== Protein levels in human cholangiocarcinoma subtypes and hepatocellular carcinoma tumour tissue (1 to 384 of 1153) ==

Surgically resected, fresh-frozen tumours were compared across five groups of primary liver and bile duct cancer. Four groups are cholangiocarcinomas, cancers of the biliary epithelium: intrahepatic tumours arising in a non-cirrhotic liver, intrahepatic tumours arising in a cirrhotic liver, perihilar tumours at the liver hilum, and distal tumours in the pancreatic portion of the bile duct. The fifth group is hepatocellular carcinoma, which arises from hepatocytes rather than bile duct cells. Protein was extracted from tissue sections cut from the tumour area, so stroma and some surrounding tissue may contribute.

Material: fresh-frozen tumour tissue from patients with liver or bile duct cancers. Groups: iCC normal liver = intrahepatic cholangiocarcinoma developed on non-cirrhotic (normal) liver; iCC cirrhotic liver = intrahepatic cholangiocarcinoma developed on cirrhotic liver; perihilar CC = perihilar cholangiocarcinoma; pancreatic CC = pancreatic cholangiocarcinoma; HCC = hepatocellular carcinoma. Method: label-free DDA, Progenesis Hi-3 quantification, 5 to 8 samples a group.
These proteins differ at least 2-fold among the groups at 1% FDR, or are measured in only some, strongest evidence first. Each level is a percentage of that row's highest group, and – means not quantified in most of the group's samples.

gene	protein	iCC normal liver	iCC cirrhotic liver	perihilar CC	pancreatic CC	HCC
ASGR1	Asialoglycoprotein receptor 1	7	4	2	<1	100
SLC16A3	Monocarboxylate transporter 4	59	20	100	80	<1
SLC25A24	Mitochondrial adenyl nucleotide antiporter SLC25A24	56	52	100	59	4
CBSL	Cystathionine beta-synthase-like protein	3	3	3	<1	100
AKR1C4	Aldo-keto reductase family 1 member C4	3	2	2	2	100
UGT1A4	UDP-glucuronosyltransferase 1A4	3	2	2	1	100
AADAC	Arylacetamide deacetylase	4	5	2	2	100
SLC25A42	Mitochondrial coenzyme A transporter SLC25A42	3	4	4	1	100
FMO3	Flavin-containing monooxygenase 3	6	7	2	1	100
AGXT	Alanine--glyoxylate aminotransferase	3	2	3	2	100
HAO1	2-Hydroxyacid oxidase 1	2	3	2	<1	100
OTC	Ornithine transcarbamylase, mitochondrial	4	3	2	3	100
EHHADH	Peroxisomal bifunctional enzyme	6	3	3	4	100
ACSM2A	Acyl-coenzyme A synthetase ACSM2A, mitochondrial	4	2	1	1	100
A1CF	APOBEC1 complementation factor	17	19	2	4	100
SLC27A5	Long-chain fatty acid transport protein 5	6	3	3	2	100
CDH6	Cadherin-6	100	76	40	19	2
RBP4	Retinol-binding protein 4	4	5	4	3	100
CES2	Cocaine esterase	3	1	8	1	100
PIPOX	Peroxisomal sarcosine oxidase	3	2	4	2	100
ABAT	4-aminobutyrate aminotransferase, mitochondrial	4	3	3	3	100
SLCO1B1	Solute carrier organic anion transporter family member 1B1	4	4	4	3	100
SULT2A1	Sulfotransferase 2A1	3	4	6	1	100
FASN	Fatty acid synthase	5	3	4	4	100
EPHX1	Epoxide hydrolase 1	8	7	5	3	100
ITGAM	Integrin alpha-M	7	3	2	2	100
ABCC6	ATP-binding cassette sub-family C member 6	4	5	3	2	100
AGR2	Anterior gradient protein 2 homolog	4	5	66	100	3
FMO5	Flavin-containing monooxygenase 5	5	3	1	3	100
CLEC11A	C-type lectin domain family 11 member A	37	100	22	13	1
UGT2B4	UDP-glucuronosyltransferase 2B4	6	4	3	4	100
UGT2B10	UDP-glucuronosyltransferase 2B10	6	5	3	2	100
CPS1	Carbamoyl-phosphate synthase [ammonia], mitochondrial	3	3	1	3	100
IGFBP7	Insulin-like growth factor-binding protein 7	45	100	39	25	4
UGT2B17	UDP-glucuronosyltransferase 2B17	3	4	2	2	100
ASGR2	Asialoglycoprotein receptor 2	13	9	3	3	100
MTTP	Microsomal triglyceride transfer protein large subunit	9	4	3	2	100
AKR1C2	Aldo-keto reductase family 1 member C2	7	5	2	2	100
HMGCS2	Hydroxymethylglutaryl-CoA synthase, mitochondrial	4	3	3	3	100
HSD17B6	17-beta-hydroxysteroid dehydrogenase type 6	8	5	4	5	100
FABP1	Fatty acid-binding protein, liver	7	6	5	3	100
CYP2C8	Cytochrome P450 2C8	7	5	3	3	100
CYP2A6	Cytochrome P450 2A6	5	4	4	3	100
CYP8B1	7-alpha-hydroxycholest-4-en-3-one 12-alpha-hydroxylase	5	6	4	4	100
SLC27A2	Long-chain fatty acid transport protein 2	10	6	3	10	100
PXMP2	Peroxisomal membrane protein 2	5	4	3	3	100
UGT1A9	UDP-glucuronosyltransferase 1A9	12	4	2	4	100
CYB5A	Cytochrome b5	11	8	7	6	100
CES1	Liver carboxylesterase 1	4	4	4	3	100
PDLIM7	PDZ and LIM domain protein 7	59	100	55	75	5
ARG1	Arginase-1	8	7	4	3	100
GALE	UDP-glucose 4-epimerase	10	6	18	12	100
S100P	Protein S100-P	4	3	100	56	3
ACSL1	Long-chain-fatty-acid--CoA ligase 1	6	7	9	7	100
F12	Coagulation factor XII	2	4	8	6	100
CYP4F11	Cytochrome P450 4F11	4	3	3	2	100
BAAT	Bile acid-CoA:amino acid N-acyltransferase	13	8	9	8	100
FMO4	Dimethylaniline monooxygenase [N-oxide-forming] 4	11	11	4	4	100
LDHD	Probable D-lactate dehydrogenase, mitochondrial	3	4	8	3	100
GGCX	Vitamin K-dependent gamma-carboxylase	13	11	10	8	100
C2orf72	Uncharacterized protein C2orf72	11	13	4	7	100
IRAG1	Inositol 1,4,5-triphosphate receptor associated 1	35	94	100	65	2
HPD	4-hydroxyphenylpyruvate dioxygenase	8	8	9	3	100
CYP27A1	Sterol 26-hydroxylase, mitochondrial	8	10	7	7	100
MUC1	Mucin-1	10	5	100	76	4
PRODH2	Hydroxyproline dehydrogenase	10	9	6	6	100
MAT1A	S-adenosylmethionine synthase isoform type-1	9	6	6	3	100
OAT	Ornithine aminotransferase, mitochondrial	9	8	40	100	15
POR	NADPH--cytochrome P450 reductase	12	7	11	9	100
RIDA	2-iminobutanoate/2-iminopropanoate deaminase	18	14	10	3	100
CYP4A22	Cytochrome P450 4A22	8	6	5	4	100
FAH	Fumarylacetoacetase	12	8	6	4	100
PROC	Vitamin K-dependent protein C	3	6	6	2	100
AEBP1	Adipocyte enhancer-binding protein 1	50	100	34	12	3
HSD17B4	Peroxisomal multifunctional enzyme type 2	17	6	13	8	100
SLC2A2	Solute carrier family 2, facilitated glucose transporter member 2	16	19	12	5	100
S100A13	Protein S100-A13	45	68	100	74	7
ADH1A	Alcohol dehydrogenase 1A	16	20	13	2	100
ASS1	Argininosuccinate synthase	28	17	25	5	100
SLC22A9	Organic anion transporter 7	8	8	5	3	100
F3	Tissue factor	12	14	100	90	5
PECR	Peroxisomal trans-2-enoyl-CoA reductase	15	13	18	6	100
GPD1	Glycerol-3-phosphate dehydrogenase [NAD(+)], cytoplasmic	10	7	7	6	100
CYP4F3	Cytochrome P450 4F3	9	6	9	6	100
MGST1	Microsomal glutathione S-transferase 1	14	13	4	9	100
ECHDC3	Enoyl-CoA hydratase domain-containing protein 3, mitochondrial	15	8	8	8	100
DMGDH	Dimethylglycine dehydrogenase, mitochondrial	8	9	8	4	100
ALDOB	Fructose-bisphosphate aldolase B	7	5	6	2	100
TRPV2	Transient receptor potential cation channel subfamily V member 2	46	100	78	44	7
PON3	Serum paraoxonase/lactonase 3	16	10	11	3	100
HMGCS1	Hydroxymethylglutaryl-CoA synthase, cytoplasmic	7	12	12	9	100
ADH1B	All-trans-retinol dehydrogenase [NAD(+)] ADH1B	18	11	11	2	100
PCOLCE	Procollagen C-endopeptidase enhancer 1	23	100	82	43	3
ST6GAL1	Beta-galactoside alpha-2,6-sialyltransferase 1	12	11	13	8	100
SLC1A5	Neutral amino acid transporter B(0)	45	25	66	100	6
MTHFS	5-formyltetrahydrofolate cyclo-ligase	11	9	9	10	100
LPCAT4	Lysophospholipid acyltransferase LPCAT4	33	35	45	100	5
ACAD11	Acyl-CoA dehydrogenase family member 11	14	7	11	3	100
ALDH8A1	2-aminomuconic semialdehyde dehydrogenase	12	10	7	7	100
MFGE8	Lactadherin	52	100	54	31	5
S100A4	Protein S100-A4	8	16	100	9	4
MXRA8	Matrix remodeling-associated protein 8	26	81	100	25	4
MTARC2	Mitochondrial amidoxime reducing component 2	28	25	14	11	100
ENTPD5	Nucleoside diphosphate phosphatase ENTPD5	16	10	13	16	100
CYP2E1	Cytochrome P450 2E1	7	5	4	3	100
ANXA4	Annexin A4	100	50	52	39	9
ACAT1	Acetyl-CoA acetyltransferase, mitochondrial	24	14	12	4	100
SFXN5	Sideroflexin-5	11	13	21	6	100
PEX11G	Peroxisomal membrane protein 11C	11	7	11	6	100
DCXR	L-xylulose reductase	6	5	9	5	100
TFR2	Transferrin receptor protein 2	11	7	4	5	100
MTARC1	Mitochondrial amidoxime-reducing component 1	12	10	7	13	100
AP1S3	AP-1 complex subunit sigma-3	38	26	99	100	4
ACSM2B	Acyl-coenzyme A synthetase ACSM2B, mitochondrial	11	9	10	8	100
UHRF1	E3 ubiquitin-protein ligase UHRF1	18	26	9	100	3
OPA3	Optic atrophy 3 protein	18	12	12	7	100
LUM	Lumican	31	100	62	20	4
TOR4A	Torsin-4A	55	100	47	69	10
SLC25A13	Electrogenic aspartate/glutamate antiporter SLC25A13, mitochondrial	16	12	16	12	100
FAM114A1	Protein NOXP20	10	13	15	8	100
IVD	Isovaleryl-CoA dehydrogenase, mitochondrial	9	5	6	8	100
SFXN3	Sideroflexin-3	54	60	100	45	9
ALDH1L1	Cytosolic 10-formyltetrahydrofolate dehydrogenase	8	5	6	4	100
F13A1	Coagulation factor XIII A chain	20	100	31	18	5
SCRN1	Secernin-1	45	35	100	47	3
MPC1	Mitochondrial pyruvate carrier 1	27	13	10	7	100
ZDHHC13	Palmitoyltransferase ZDHHC13	76	72	100	88	6
BDH1	D-beta-hydroxybutyrate dehydrogenase, mitochondrial	15	9	19	6	100
SERPIND1	Heparin cofactor 2	10	14	13	9	100
KHK	Ketohexokinase	10	11	9	7	100
CYP2D6	Cytochrome P450 2D6	9	12	10	4	100
PYCR1	Pyrroline-5-carboxylate reductase 1, mitochondrial	8	8	35	100	4
HGD	Homogentisate 1,2-dioxygenase	11	11	12	9	100
SIGMAR1	Sigma non-opioid intracellular receptor 1	12	13	15	13	100
DGAT2	Diacylglycerol O-acyltransferase 2	9	6	11	2	100
CMBL	Carboxymethylenebutenolidase homolog	6	4	24	11	100
SELENON	Selenoprotein N	26	94	81	100	3
TSPAN15	Tetraspanin-15	100	79	79	74	9
KCNAB2	Voltage-gated potassium channel subunit beta-2	58	100	36	49	5
AGMO	Alkylglycerol monooxygenase	13	19	3	3	100
FDFT1	Squalene synthase	6	5	5	66	100
RDH16	Retinol dehydrogenase 16	10	6	5	5	100
CAT	Catalase	16	12	14	13	100
SPINT1	Kunitz-type protease inhibitor 1	97	77	100	86	6
ACOT1	Acyl-coenzyme A thioesterase 1	15	12	13	14	100
GSTA1	Glutathione S-transferase A1	11	13	9	7	100
CD63	CD63 antigen	71	61	100	85	11
ADH6	Alcohol dehydrogenase 6	15	19	14	5	100
CYP2C9	Cytochrome P450 2C9	5	4	4	3	100
GATM	Glycine amidinotransferase, mitochondrial	13	7	6	12	100
SUOX	Sulfite oxidase, mitochondrial	9	6	8	9	100
ADH4	All-trans-retinol dehydrogenase [NAD(+)] ADH4	17	13	7	3	100
TAX1BP3	Tax1-binding protein 3	100	99	86	69	13
AOX1	Aldehyde oxidase	18	14	15	8	100
AIG1	Androgen-induced gene 1 protein	16	6	6	5	100
SLCO2B1	Solute carrier organic anion transporter family member 2B1	9	14	9	4	100
GDE1	Glycerophosphodiester phosphodiesterase 1	16	15	21	12	100
BGN	Biglycan	30	100	74	7	5
SLC25A10	Mitochondrial dicarboxylate carrier	16	12	14	23	100
PKM	Pyruvate kinase PKM	74	42	100	97	11
CYP2C18	Cytochrome P450 2C18	10	5	6	5	100
LGALS3BP	Galectin-3-binding protein	46	35	100	74	9
ALDH4A1	Delta-1-pyrroline-5-carboxylate dehydrogenase, mitochondrial	20	13	10	11	100
EFNB1	Ephrin-B1	26	27	100	77	7
PKLR	Pyruvate kinase PKLR	9	10	13	11	100
SLC25A18	Mitochondrial glutamate carrier 2	10	11	14	15	100
CBX5	Chromobox protein homolog 5	64	100	54	33	6
CRIP2	Cysteine-rich protein 2	54	92	100	27	9
S100A14	Protein S100-A14	44	20	40	100	3
ALDH3A2	Aldehyde dehydrogenase family 3 member A2	26	24	18	15	100
ECI2	Enoyl-CoA delta isomerase 2	23	13	13	16	100
STING1	Stimulator of interferon genes protein	37	76	100	67	9
FOSL2	Fos-related antigen 2	27	34	14	100	2
CRYL1	Lambda-crystallin homolog	13	10	15	8	100
SLC25A15	Mitochondrial ornithine transporter 1	9	9	16	7	100
MYOF	Myoferlin	53	66	100	82	11
ENG	Endoglin	65	100	70	27	8
VILL	Villin-like protein	5	9	49	100	15
AASS	Alpha-aminoadipic semialdehyde synthase, mitochondrial	4	8	10	5	100
HYOU1	Hypoxia up-regulated protein 1	23	10	14	16	100
VWA5A	von Willebrand factor A domain-containing protein 5A	9	36	100	26	2
STBD1	Starch-binding domain-containing protein 1	24	14	12	12	100
CYP4V2	Cytochrome P450 4V2	13	10	7	6	100
MVK	Mevalonate kinase	18	9	4	8	100
AMACR	Alpha-methylacyl-CoA racemase	24	14	11	19	100
PCYT2	Ethanolamine-phosphate cytidylyltransferase	11	15	15	11	100
EVI2B	Protein EVI2B	51	100	81	46	7
AGT	Angiotensinogen	30	23	15	11	100
CD9	CD9 antigen	25	36	100	26	6
MUC5B	Mucin-5B	8	8	100	43	10
HADH	Hydroxyacyl-coenzyme A dehydrogenase, mitochondrial	16	13	18	15	100
SCCPDH	Saccharopine dehydrogenase-like oxidoreductase	12	11	25	15	100
SLC37A4	Glucose-6-phosphate exchanger SLC37A4	22	13	9	7	100
APOC2	Apolipoprotein C-II	11	13	22	8	100
SCARB1	Scavenger receptor class B member 1	14	13	5	5	100
TMT1A	Thiol S-methyltransferase TMT1A	18	20	9	10	100
ITGA4	Integrin alpha-4	51	100	36	29	11
EPHX2	Bifunctional epoxide hydrolase 2	13	11	13	14	100
GLUD1	Glutamate dehydrogenase 1, mitochondrial	18	14	26	11	100
PLXNA1	Plexin-A1	15	23	100	30	3
HACL1	2-hydroxyacyl-CoA lyase 1	4	8	19	19	100
GLUL	Glutamine synthetase	10	14	11	6	100
TKFC	Triokinase/FMN cyclase	18	15	19	7	100
IQGAP2	Ras GTPase-activating-like protein IQGAP2	19	15	15	11	100
PELP1	Proline-, glutamic acid- and leucine-rich protein 1	59	100	38	58	8
PRKCD	Protein kinase C delta type	51	61	65	100	6
GALNT5	Polypeptide N-acetylgalactosaminyltransferase 5	8	7	100	17	8
GCDH	Glutaryl-CoA dehydrogenase, mitochondrial	19	13	15	18	100
P4HB	Protein disulfide-isomerase	27	14	29	26	100
HTRA1	Serine protease HTRA1	37	100	24	16	6
ARHGEF10L	Rho guanine nucleotide exchange factor 10-like protein	17	11	4	18	100
NEXN	Nexilin	55	100	20	40	5
SULT1A1	Sulfotransferase 1A1	83	38	18	6	100
GALNT12	Polypeptide N-acetylgalactosaminyltransferase 12	30	32	100	81	10
GPAM	Glycerol-3-phosphate acyltransferase 1, mitochondrial	8	8	6	9	100
CALR	Calreticulin	22	10	21	16	100
SLC35D1	Nucleotide sugar transporter SLC35D1	18	14	28	31	100
CYP4F12	Cytochrome P450 4F12	15	8	14	30	100
ITGAL	Integrin alpha-L	48	100	29	17	5
CD4	T-cell surface glycoprotein CD4	27	100	31	25	5
PLXDC2	Plexin domain-containing protein 2	39	100	66	50	6
NDRG2	Protein NDRG2	14	11	13	17	100
SDHA	Succinate dehydrogenase [ubiquinone] flavoprotein subunit, mitochondrial	22	16	21	22	100
VAV1	Proto-oncogene vav	47	100	49	27	5
S100A11	Protein S100-A11	52	38	63	100	10
FTCD	Formimidoyltransferase-cyclodeaminase	15	9	11	7	100
FBLN2	Fibulin-2	51	100	35	75	5
CKMT1A	Creatine kinase U-type, mitochondrial	6	7	100	57	8
PNPO	Pyridoxine-5'-phosphate oxidase	28	16	15	26	100
ANTXR1	Anthrax toxin receptor 1	78	100	37	99	9
LXN	Latexin	13	100	43	34	5
MYADM	Myeloid-associated differentiation marker	68	100	92	49	13
SEPTIN11	Septin-11	41	69	100	49	8
LAMC3	Laminin subunit gamma-3	54	100	27	8	10
PRXL2A	Peroxiredoxin-like 2A	15	13	20	11	100
C1QC	Complement C1q subcomponent subunit C	39	73	100	19	7
SH3PXD2B	SH3 and PX domain-containing protein 2B	71	57	100	63	2
ACSL5	Long-chain-fatty-acid--CoA ligase 5	12	16	22	35	100
TMSB10	Thymosin beta-10	80	93	100	93	14
CYP51A1	Lanosterol 14-alpha demethylase	15	15	11	31	100
SFXN4	Sideroflexin-4	5	5	8	7	100
GCLC	Glutamate--cysteine ligase catalytic subunit	4	10	8	6	100
PADI2	Protein-arginine deiminase type-2	74	69	100	44	9
MICALL2	MICAL-like protein 2	74	100	60	51	16
SETX	Probable helicase senataxin	35	100	55	44	7
PDZK1	Na(+)/H(+) exchange regulatory cofactor NHE-RF3	28	22	8	10	100
IDI1	Isopentenyl-diphosphate Delta-isomerase 1	14	27	13	45	100
UGT2B15	UDP-glucuronosyltransferase 2B15	7	8	6	4	100
ERN2	Serine/threonine-protein kinase/endoribonuclease IRE2	–	–	4	100	–
NADK2	NAD kinase 2, mitochondrial	41	16	19	16	100
TMEM143	Transmembrane protein 143	12	9	18	5	100
SRRM2	Serine/arginine repetitive matrix protein 2	60	100	79	42	12
RGS19	Regulator of G-protein signaling 19	47	100	25	37	10
HSDL2	Hydroxysteroid dehydrogenase-like protein 2	13	13	18	11	100
FCGR1A	High affinity immunoglobulin gamma Fc receptor I	60	100	75	58	10
BPHL	Serine hydrolase BPHL	20	15	17	13	100
SQLE	Squalene monooxygenase	13	12	16	25	100
CBR1	Carbonyl reductase [NADPH] 1	19	13	36	10	100
CRAT	Carnitine O-acetyltransferase	15	15	23	12	100
ANTXR2	Anthrax toxin receptor 2	74	100	100	66	12
SMARCA4	SWI/SNF-related matrix-associated actin-dependent regulator of chromatin subfamily A member 4	61	89	36	100	13
TST	Thiosulfate sulfurtransferase	25	11	27	20	100
ACAA2	3-ketoacyl-CoA thiolase, mitochondrial	26	15	18	14	100
MTHFD1	C-1-tetrahydrofolate synthase, cytoplasmic	17	16	12	17	100
ALDOA	Fructose-bisphosphate aldolase A	54	55	100	51	10
MPST	3-mercaptopyruvate sulfurtransferase	19	10	18	16	100
GSTP1	Glutathione S-transferase P	77	62	85	100	17
PXMP4	Peroxisomal membrane protein 4	9	6	7	33	100
AGMAT	Guanidino acid hydrolase, mitochondrial	14	11	11	19	100
ACSL6	Long-chain-fatty-acid--CoA ligase 6	11	12	27	33	100
SORD	Sorbitol dehydrogenase	13	18	16	10	100
PGRMC1	Membrane-associated progesterone receptor component 1	21	18	21	24	100
DHCR24	Delta(24)-sterol reductase	11	6	8	17	100
ALDH6A1	Methylmalonate-semialdehyde/malonate-semialdehyde dehydrogenase [acylating], mitochondrial	29	18	24	16	100
TMEM135	Transmembrane protein 135	25	16	6	19	100
MMUT	Methylmalonyl-CoA mutase, mitochondrial	21	14	14	20	100
FLNA	Filamin-A	82	100	58	66	15
RRP8	Ribosomal RNA-processing protein 8	65	100	6	75	87
PLD1	Phospholipase D1	62	43	31	100	6
LAS1L	Ribosomal biogenesis protein LAS1L	59	100	21	55	9
ANXA8	Annexin A8	46	60	100	66	8
LDHB	L-lactate dehydrogenase B chain	65	90	100	96	15
CYP7B1	Cytochrome P450 7B1	19	59	17	7	100
GALNT7	N-acetylgalactosaminyltransferase 7	12	13	100	93	11
GALK1	Galactokinase	18	14	18	10	100
PARS2	Probable proline--tRNA ligase, mitochondrial	18	6	18	39	100
ISOC2	Isochorismatase domain-containing protein 2	18	15	22	11	100
ALG3	Dol-P-Man:Man(5)GlcNAc(2)-PP-Dol alpha-1,3-mannosyltransferase	16	7	4	11	100
GPX3	Glutathione peroxidase 3	32	70	100	24	7
LGALS1	Galectin-1	65	83	66	100	13
SLC25A12	Electrogenic aspartate/glutamate antiporter SLC25A12, mitochondrial	24	25	33	23	100
CBX3	Chromobox protein homolog 3	60	95	74	100	19
PSMD1	26S proteasome non-ATPase regulatory subunit 1	27	20	23	22	100
LIMA1	LIM domain and actin-binding protein 1	49	54	72	100	13
UGDH	UDP-glucose 6-dehydrogenase	19	14	29	25	100
AGRN	Agrin	96	100	52	50	17
TPBG	Trophoblast glycoprotein	51	41	99	100	11
ETFA	Electron transfer flavoprotein subunit alpha, mitochondrial	24	13	21	16	100
ETFDH	Electron transfer flavoprotein-ubiquinone oxidoreductase, mitochondrial	21	22	23	13	100
NOP9	Nucleolar protein 9	34	42	10	100	9
ABCB8	Mitochondrial potassium channel ATP-binding subunit	21	15	17	9	100
SLC9A1	Sodium/hydrogen exchanger 1	43	80	100	87	18
TBL1XR1	F-box-like/WD repeat-containing protein TBL1XR1	29	42	19	100	5
DHCR7	7-dehydrocholesterol reductase	18	14	9	25	100
EPCAM	Epithelial cell adhesion molecule	100	67	69	76	12
DHRS1	Dehydrogenase/reductase SDR family member 1	24	16	23	16	100
ATL1	Atlastin-1	44	71	100	61	11
ANXA1	Annexin A1	39	53	97	100	11
SLC25A20	Mitochondrial carnitine/acylcarnitine carrier protein	19	17	23	22	100
DEF6	Differentially expressed in FDCP 6 homolog	33	95	100	50	6
MGAT3	Beta-1,4-mannosyl-glycoprotein 4-beta-N-acetylglucosaminyltransferase	18	12	100	84	38
C8orf82	UPF0598 protein C8orf82	20	14	25	23	100
ANGPTL2	Angiopoietin-related protein 2	35	100	24	19	11
TMEM231	Transmembrane protein 231	17	29	100	24	7
IFI16	Gamma-interferon-inducible protein 16	75	98	100	55	15
NMES1	Normal mucosa of esophagus-specific gene 1 protein	16	12	71	100	7
LTBP1	Latent-transforming growth factor beta-binding protein 1	73	100	75	61	11
GLRX	Glutaredoxin-1	17	14	20	12	100
AK4	Adenylate kinase 4, mitochondrial	21	9	21	56	100
SELENBP1	Methanethiol oxidase	16	19	18	18	100
LAMB1	Laminin subunit beta-1	94	100	52	75	22
EPHA2	Ephrin type-A receptor 2	53	57	100	94	10
SEPHS2	Selenide, water dikinase 2	45	20	14	13	100
RCL1	RNA 3'-terminal phosphate cyclase-like protein	59	82	24	100	7
SGCE	Epsilon-sarcoglycan	52	100	40	41	8
IDH1	Isocitrate dehydrogenase [NADP] cytoplasmic	30	24	31	38	100
SLC39A14	Metal cation symporter ZIP14	17	13	16	16	100
PIGR	Polymeric immunoglobulin receptor	13	13	100	53	8
MMAB	Corrinoid adenosyltransferase MMAB	11	9	14	18	100
PARP4	Protein mono-ADP-ribosyltransferase PARP4	32	45	74	100	10
PAH	Phenylalanine-4-hydroxylase	42	24	12	14	100
TMC4	Voltage-gated chloride channel TMC4	100	54	83	56	9
RAB3D	Ras-related protein Rab-3D	44	28	100	74	16
RAB11FIP1	Rab11 family-interacting protein 1	82	67	72	100	18
MSMO1	Methylsterol monooxygenase 1	20	12	23	36	100
PCK2	Phosphoenolpyruvate carboxykinase [GTP], mitochondrial	15	14	18	24	100
COL1A2	Collagen alpha-2(I) chain	46	67	100	43	8
PIR	Pirin	14	10	9	24	100
ITGA2	Integrin alpha-2	35	34	100	56	9
LPCAT2	Lysophosphatidylcholine acyltransferase 2	44	57	100	81	17
MX2	Interferon-induced GTP-binding protein Mx2	14	100	17	40	5
TLCD4	TLC domain-containing protein 4	21	23	15	6	100
TMEM109	Voltage-gated monoatomic cation channel TMEM109	71	100	95	52	13
HSD17B7	3-keto-steroid reductase/17-beta-hydroxysteroid dehydrogenase 7	22	20	23	20	100
LYZ	Lysozyme C	78	58	100	45	7
MFSD10	Major facilitator superfamily domain-containing protein 10	67	51	100	67	17
COL14A1	Collagen alpha-1(XIV) chain	57	100	49	21	10
SDHC	Succinate dehydrogenase cytochrome b560 subunit, mitochondrial	22	17	13	21	100
TMT1B	Thiol S-methyltransferase TMT1B	43	14	14	21	100
SHMT1	Serine hydroxymethyltransferase, cytosolic	29	25	21	16	100
RAB25	Ras-related protein Rab-25	76	37	57	100	12
MAT2B	Methionine adenosyltransferase 2 subunit beta	42	18	17	50	100
CDH2	Cadherin-2	27	100	17	10	93
BHMT	Betaine--homocysteine S-methyltransferase 1	18	23	15	14	100
ACY1	Aminoacylase-1	15	11	16	15	100
VPS26B	Vacuolar protein sorting-associated protein 26B	24	24	32	19	100
MFAP4	Microfibril-associated glycoprotein 4	34	100	33	32	7
RETSAT	All-trans-retinol 13,14-reductase	26	15	14	15	100
NIBAN1	Protein Niban 1	58	76	100	29	13
PALLD	Palladin	42	100	86	65	11
ARSL	Arylsulfatase L	84	26	9	16	100
PON1	Serum paraoxonase/arylesterase 1	23	18	30	11	100
AKR1C3	Aldo-keto reductase family 1 member C3	12	16	9	11	100
PODN	Podocan	24	100	68	19	8
MSRA	Mitochondrial peptide methionine sulfoxide reductase	21	17	20	8	100
MNDA	Myeloid cell nuclear differentiation antigen	92	89	100	34	11
SLK	STE20-like serine/threonine-protein kinase	26	24	100	21	8
FKBP2	Peptidyl-prolyl cis-trans isomerase FKBP2	35	23	37	23	100
MRPS2	Small ribosomal subunit protein uS2m	19	13	15	21	100
RAB27A	Ras-related protein Rab-27A	51	42	100	72	16
C12orf57	Protein C10	90	90	100	55	14
MTA2	Metastasis-associated protein MTA2	67	100	62	75	14
ATP5F1B	ATP synthase F(1) complex subunit beta, mitochondrial	26	17	21	35	100
COPE	Coatomer subunit epsilon	32	17	10	26	100
HMGB2	High mobility group protein B2	23	46	100	52	4
C7	Complement component C7	73	100	84	11	16
ABCD4	Lysosomal cobalamin transporter ABCD4	9	8	9	35	100
MACROH2A2	Core histone macro-H2A.2	100	77	47	51	17
PLXNB1	Plexin-B1	26	7	7	10	100
NRM	Nurim	72	100	86	77	19
IFITM3	Interferon-induced transmembrane protein 3	31	61	100	60	12
ABCD3	ATP-binding cassette sub-family D member 3	36	19	22	26	100
SLC39A11	Zinc transporter ZIP11	29	13	100	41	51
F2	Prothrombin	22	15	19	10	100

Classic hepatocyte proteins are far higher in hepatocellular carcinoma than in any cholangiocarcinoma group, consistent with its hepatocyte origin. These include the asialoglycoprotein receptor ASGR1, the urea-cycle enzyme OTC, AGXT, HAO1, FMO3, UGT enzymes and the bile-acid transporter SLCO1B1. The mucosal protein AGR2 peaks in the pancreatic and perihilar tumours, while cadherin-6 (CDH6) is highest in intrahepatic tumours on non-cirrhotic liver.